== Protein levels in rat breast tumor cell spheroids, adipose microvascular fragment spheroids and their co-culture (1 to 177 of 1062) ==

Primary rat breast tumor cells and microvascular fragments isolated from rat visceral fat were each grown alone as spheroids. They were also combined into co-culture spheroids (angiotumoroids), with the tumor cells in large excess. All three were grown for five days in low-attachment culture. Comparing them shows which proteins come from each component and which appear only when the two are combined.

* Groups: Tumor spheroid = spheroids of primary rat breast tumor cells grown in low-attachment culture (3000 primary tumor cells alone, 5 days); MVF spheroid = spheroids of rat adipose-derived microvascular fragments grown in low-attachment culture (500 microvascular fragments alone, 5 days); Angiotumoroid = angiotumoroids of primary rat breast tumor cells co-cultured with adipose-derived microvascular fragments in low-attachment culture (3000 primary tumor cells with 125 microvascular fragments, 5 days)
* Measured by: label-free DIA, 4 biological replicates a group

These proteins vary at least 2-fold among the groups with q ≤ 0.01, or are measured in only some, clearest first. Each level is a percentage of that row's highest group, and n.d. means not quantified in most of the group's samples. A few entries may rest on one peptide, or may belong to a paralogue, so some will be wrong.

symbol	accession	name	Tumor spheroid	MVF spheroid	Angiotumoroid
Serpinb3a	A0A8I6AJJ4	Serpin family B member 3A	n.d.	3	100
Mgst2	A0A8I5ZLK2	Microsomal glutathione S-transferase 2	100	6	73
Cxcl2	P30348	C-X-C motif chemokine 2	5	31	100
Enpep	P50123	Glutamyl aminopeptidase	5	100	32
Cdh13	Q8R490	Cadherin 13	2	100	16
Mt1	P02803	Metallothionein-1	5	100	29
Slc4a1	P23562	Band 3 anion transport protein	n.d.	100	5
Thbs2	D4A2G6	Thrombospondin 2	22	100	4
Sdhb	P21913	Succinate dehydrogenase [ubiquinone] iron-sulfur subunit, mitochondrial	100	46	8
S100a4	P05942	Protein S100-A4	100	9	45
Nherf1	Q9JJ19	Na(+)/H(+) exchange regulatory cofactor NHE-RF1	11	100	53
Lpl	Q06000	Lipoprotein lipase	12	100	6
Cavin3	Q9Z1H9	Caveolae-associated protein 3	25	100	12
Cd163	A0A0G2JVY2	CD163 molecule	n.d.	100	8
Cavin1	P85125	Caveolae-associated protein 1	20	100	13
Ptges	Q9JHF3	Prostaglandin E synthase	8	64	100
Vcan	Q9ERB4	Versican core protein	51	100	8
Dpep1	P31430	Dipeptidase 1	n.d.	100	7
RT1-Bb	P29826	Rano class II histocompatibility antigen, B-1 beta chain	n.d.	100	8
Sdha	Q920L2	Succinate dehydrogenase [ubiquinone] flavoprotein subunit, mitochondrial	100	51	14
Hspb1	P42930	Heat shock protein beta-1	100	15	21
Cavin2	Q66H98	Caveolae-associated protein 2	n.d.	100	9
Pf4	P06765	Platelet factor 4	n.d.	100	6
Csf1	Q8JZQ0	Macrophage colony-stimulating factor 1	11	100	43
Gsta3	P04904	Glutathione S-transferase alpha-3	9	100	66
Mrc1	D3ZD31	Mannose receptor, C type 1	n.d.	100	11
Sord	P27867	Sorbitol dehydrogenase	100	14	49
Ppic	Q6AYQ9	Peptidyl-prolyl cis-trans isomerase	100	12	12
RT1-Db1	P18211	Rano class II histocompatibility antigen, D-1 beta chain	n.d.	100	10
Mt-co2	P00406	Cytochrome c oxidase subunit 2	71	100	14
Cd59	P27274	CD59 glycoprotein	9	100	18
Etfdh	Q6UPE1	Electron transfer flavoprotein-ubiquinone oxidoreductase, mitochondrial	100	58	13
Trpv2	Q9WUD2	Transient receptor potential cation channel subfamily V member 2	100	15	45
Mt2	P04355	Metallothionein-2	5	100	76
Mgst1	P08011	Microsomal glutathione S-transferase 1	11	100	90
Ces1d	P16303	Carboxylesterase 1D	n.d.	100	10
Plpp3	P97544	Phospholipid phosphatase 3	8	100	56
Ccn1	Q9ES72	CCN family member 1	17	100	7
Grem1	O35793	Gremlin-1	100	12	25
Igf2bp2	D3ZWZ6	Insulin-like growth factor 2 mRNA binding protein 2	100	12	55
Bdh2	D4A1J4	Dehydrogenase/reductase SDR family member 6	100	16	35
Mcam	Q9EPF2	Cell surface glycoprotein MUC18	n.d.	100	8
Cxcl13	F7F7W7	C-X-C motif chemokine ligand 13	n.d.	100	8
Fcgrt	P13599	IgG receptor FcRn large subunit p51	15	100	26
Mmp13	P23097	Collagenase 3	8	39	100
Slc3a2	Q794F9	Amino acid transporter heavy chain SLC3A2	16	56	100
RT1-Da	Q6MG98	Histocompatibility 2, class II antigen E alpha	n.d.	100	14
Bsg	P26453	Basigin	17	100	96
S100b	P04631	Protein S100-B	n.d.	100	14
Lcp1	Q5XI38	Lymphocyte cytosolic protein 1	11	100	17
Gpm6b	Q9JJK1	Neuronal membrane glycoprotein M6-b	10	100	11
Sod2	P07895	Superoxide dismutase [Mn], mitochondrial	10	98	100
Slc1a5	D3ZJ25	Neutral amino acid transporter B(0)	17	100	66
Col8a1	A0A8I6AA24	Collagen type VIII alpha 1 chain	100	10	95
Fuca2	Q6AYS4	Plasma alpha-L-fucosidase	100	12	22
Gpx1	P04041	Glutathione peroxidase 1	13	99	100
Rap1gds1	A0A0G2K1D2	Rap1 GTPase-GDP dissociation stimulator 1	100	15	30
Aoc3	O08590	Amine oxidase [copper-containing] 3	n.d.	100	13
Gfpt2	Q4KMC4	Glutamine--fructose-6-phosphate aminotransferase [isomerizing] 2	17	100	55
Enpp1	Q924C3	Ectonucleotide pyrophosphatase/phosphodiesterase family member 1	n.d.	100	14
Stom	A0A8I5ZV26	Stomatin	13	100	23
Tfrc	Q99376	Transferrin receptor protein 1	86	15	100
Il33	Q66H70	Interleukin-33	10	100	n.d.
Csf3	F7FGY7	Granulocyte colony-stimulating factor	10	23	100
Tpd52	A0A0G2K865	Tumor protein D52	100	16	81
Akr1b10	Q6AY99	Aldo-keto reductase family 1, member B8	17	35	100
Ctsf	Q499S6	Cathepsin F	13	100	26
Nos2	Q06518	Nitric oxide synthase, inducible	7	100	85
Ctss	Q02765	Cathepsin S	n.d.	100	13
Cox6c2	P11951	Cytochrome c oxidase subunit 6C-2	75	100	17
LOC102552940	A0A0G2JUT6	Small proline-rich protein 2H-like	n.d.	9	100
Enah	A0A8I5Y4S4	ENAH, actin regulator	100	19	78
Icam1	Q00238	Intercellular adhesion molecule 1	21	100	29
Slc4a7	Q9R1N3	Sodium bicarbonate cotransporter 3	14	17	100
Cpxm1	D3ZW78	Carboxypeptidase X (M14 family), member 1	n.d.	100	14
Lcn2	P30152	Neutrophil gelatinase-associated lipocalin	7	100	97
AC094647.1	A0A8I6GHZ0	Similar to Aldo-keto reductase family 1, member B8	15	37	100
Myo1d	Q63357	Unconventional myosin-Id	100	21	30
Pecam1	Q3SWT0	Platelet endothelial cell adhesion molecule	n.d.	100	14
Nt5e	P21588	5'-nucleotidase	n.d.	100	16
Rbpms	A0A8I6G705	RNA-binding protein with multiple splicing	14	100	46
Slc2a3	Q07647	Solute carrier family 2, facilitated glucose transporter member 3	18	55	100
Itga2	A0A0G2K470	Integrin subunit alpha 2	10	36	100
Ggt5	Q9QWE9	Glutathione hydrolase 5 proenzyme	n.d.	100	13
Egfr	G3V6K6	Receptor protein-tyrosine kinase	n.d.	100	23
AABR07004876.1	A0A8I6A5S6	Ubiquitin-like protein FUBI-like	100	13	31
LOC680512	D4A862	60S ribosomal protein L38	100	18	47
Anxa3	P14669	Annexin A3	n.d.	100	18
Tgm2	Q9WVJ6	Protein-glutamine gamma-glutamyltransferase 2	17	85	100
Gstm1	P04905	Glutathione S-transferase Mu 1	16	51	100
Igg-2a	P20760	Ig gamma-2A chain C region	n.d.	100	15
Coro1a	Q91ZN1	Coronin-1A	n.d.	100	13
Adipoq	Q8K3R4	Adiponectin d	n.d.	100	15
Cd34	B1PLB1	CD34 molecule	n.d.	100	13
Cd47	P97829	Leukocyte surface antigen CD47	19	100	47
Cd1d	Q63493	Antigen-presenting glycoprotein CD1d	17	100	34
Cd200	P04218	OX-2 membrane glycoprotein	n.d.	100	12
Hat1	Q5M939	Histone acetyltransferase type B catalytic subunit	100	18	16
Podxl	Q9WTQ2	Podocalyxin	n.d.	100	13
Ndufa9	Q5BK63	NADH dehydrogenase [ubiquinone] 1 alpha subcomplex subunit 9, mitochondrial	100	45	19
Ada	Q920P6	Adenosine deaminase	44	26	100
Mcm6	Q62724	DNA replication licensing factor MCM6	100	24	15
Cox5b	P12075	Cytochrome c oxidase subunit 5B, mitochondrial	100	100	20
Ireb2	Q62751	Iron-responsive element-binding protein 2	100	15	97
Itgb2	B2RYB8	Integrin beta	n.d.	100	17
Slc16a1	P53987	Monocarboxylate transporter 1	20	98	100
Akr1b1	P07943	Aldo-keto reductase family 1 member B1	9	14	100
Nucb2	Q9JI85	Nucleobindin-2	25	100	65
Cr1l	Q63135	Complement component receptor 1-like protein	20	100	55
Sncg	Q63544	Gamma-synuclein	100	47	21
LOC102549852	D4ADM5	Ferritin light chain 1-like	14	100	17
LOC688542	A0A8L2QWT9	Carboxylic ester hydrolase	n.d.	100	20
Cd38	Q64244	ADP-ribosyl cyclase/cyclic ADP-ribose hydrolase 1	n.d.	100	19
Fdps	P05369	Farnesyl pyrophosphate synthase	100	22	64
Macrod1	Q8K4G6	ADP-ribose glycohydrolase MACROD1	21	100	40
Pfkm	P47858	ATP-dependent 6-phosphofructokinase, muscle type	100	25	49
Plpp1	O08564	Phospholipid phosphatase 1	20	100	24
Plscr1	P58195	Phospholipid scramblase 1	9	91	100
Ca4	P48284	Carbonic anhydrase 4	n.d.	100	13
Pvr	Q5U334	PVR cell adhesion molecule	14	63	100
Flrt2	D3ZTV3	Leucine-rich repeat transmembrane protein FLRT2	n.d.	100	21
Stmn1	P13668	Stathmin	100	14	11
Itga7	Q63258	Integrin alpha-7	n.d.	100	17
Prcp	D4AA31	Prolylcarboxypeptidase	15	100	26
AABR07060872.1	F1LTN6	Ig-like domain-containing protein	100	62	15
Ca3	P14141	Carbonic anhydrase 3	n.d.	100	19
Ndufa13	D3ZE15	NADH dehydrogenase [ubiquinone] 1 alpha subcomplex subunit 13	100	71	22
Susd2	A0A0G2K0Q8	Sushi domain containing 2	n.d.	100	19
Apoe	P02650	Apolipoprotein E	33	100	7
Cd36	Q07969	Platelet glycoprotein 4	n.d.	100	16
Crp	P48199	C-reactive protein	n.d.	100	13
Ftl1	P02793	Ferritin light chain 1	9	100	16
Fabp4	P70623	Fatty acid-binding protein, adipocyte	n.d.	100	23
Ccar2	F1LM55	Cell cycle and apoptosis regulator 2	19	100	51
Adamts1	Q9WUQ1	A disintegrin and metalloproteinase with thrombospondin motifs 1	n.d.	100	14
Slc11a2	O54902	Natural resistance-associated macrophage protein 2	21	76	100
Entpd1	P97687	Ectonucleoside triphosphate diphosphohydrolase 1	n.d.	100	17
Camk2d	P15791	Calcium/calmodulin-dependent protein kinase type II subunit delta	100	25	49
F11r	Q9JHY1	Junctional adhesion molecule A	n.d.	100	19
Fkbp10	Q5U2V1	peptidylprolyl isomerase	100	27	37
Acsl1	P18163	Long-chain-fatty-acid--CoA ligase 1	27	100	37
Cav2	Q2IBC5	Caveolin-2	12	100	31
Vdac3	Q9R1Z0	Non-selective voltage-gated ion channel VDAC3	19	79	100
Ttll12	D4A1Q9	Tubulin tyrosine ligase like 12	100	31	73
Serpinb1a	Q4G075	Leukocyte elastase inhibitor A	100	33	28
Msmo1	O35532	Methylsterol monooxygenase 1	65	20	100
Ctsh	P00786	Pro-cathepsin H	20	100	23
Hmgcs1	P17425	Hydroxymethylglutaryl-CoA synthase, cytoplasmic	100	18	32
Nceh1	B2GV54	Neutral cholesterol ester hydrolase 1	52	22	100
Septin6	A0A8I6AA08	Septin	100	21	16
Igfbp7	F1M9B2	Insulin-like growth factor binding protein 7	14	100	19
Cd300lg	M0R459	Cd300 molecule-like family member G	n.d.	100	21
Acadsb	P70584	Short/branched chain specific acyl-CoA dehydrogenase, mitochondrial	44	100	22
Shmt1	A0A8I5ZKU9	Serine hydroxymethyltransferase	100	23	35
Cndp2	Q6Q0N1	Cytosolic non-specific dipeptidase	100	29	54
Cox7a2	P35171	Cytochrome c oxidase subunit 7A2, mitochondrial	93	100	24
Igf2	P01346	Insulin-like growth factor 2	100	9	22
Fabp3	P07483	Fatty acid-binding protein, heart	100	25	29
Slc7a2	B5D5N9	Cationic amino acid transporter 2	n.d.	21	100
Prrx1	P63014	Paired mesoderm homeobox protein 1	100	57	26
Isyna1	Q6AYK3	Inositol-3-phosphate synthase 1	21	100	88
Slc2a1	P11167	Solute carrier family 2, facilitated glucose transporter member 1	24	41	100
Fkbp11	G3V7V5	peptidylprolyl isomerase	28	100	46
Itga1	P18614	Integrin alpha-1	n.d.	100	20
Pdlim5	Q62920	PDZ and LIM domain protein 5	100	42	22
Lgals3	P08699	Galectin-3	100	35	31
Inf2	E9PT22	Inverted formin 2	100	28	66
Ephx1	P07687	Epoxide hydrolase 1	n.d.	100	23
Ifi47	E9PU10	Interferon gamma inducible protein 47	100	90	18
Nenf	Q6IUR5	Neudesin	100	27	29
Esam	Q6AYD4	Endothelial cell-selective adhesion molecule	n.d.	100	19
Slc48a1	B0BNL4	Heme transporter HRG1	17	100	66
Slc44a2	B4F795	Choline transporter-like protein 2	n.d.	100	22
Ntn1	Q924Z9	Netrin-1	n.d.	100	23
Map3k20	D4AE17	Mitogen-activated protein kinase kinase kinase 20	100	22	40
Serpine1	P20961	Plasminogen activator inhibitor 1	43	100	16
Ceacam1	P16573	Cell adhesion molecule CEACAM1	n.d.	100	19

Caveolae proteins (Cavin1–3), lipoprotein lipase, cadherin 13 and glutamyl aminopeptidase peak in the microvascular fragments and persist at low levels in the co-culture, as expected for capillary endothelium diluted by tumor cells. The fragment spheroids also carry macrophage markers (CD163, mannose receptor, MHC class II) and traces of erythrocyte band 3 and platelet factor 4, reflecting cells carried over from the fat isolate. The chemokine CXCL2, prostaglandin E synthase and serpin B3A are highest in the co-culture, pointing to an inflammatory response that arises when the two cell sources interact.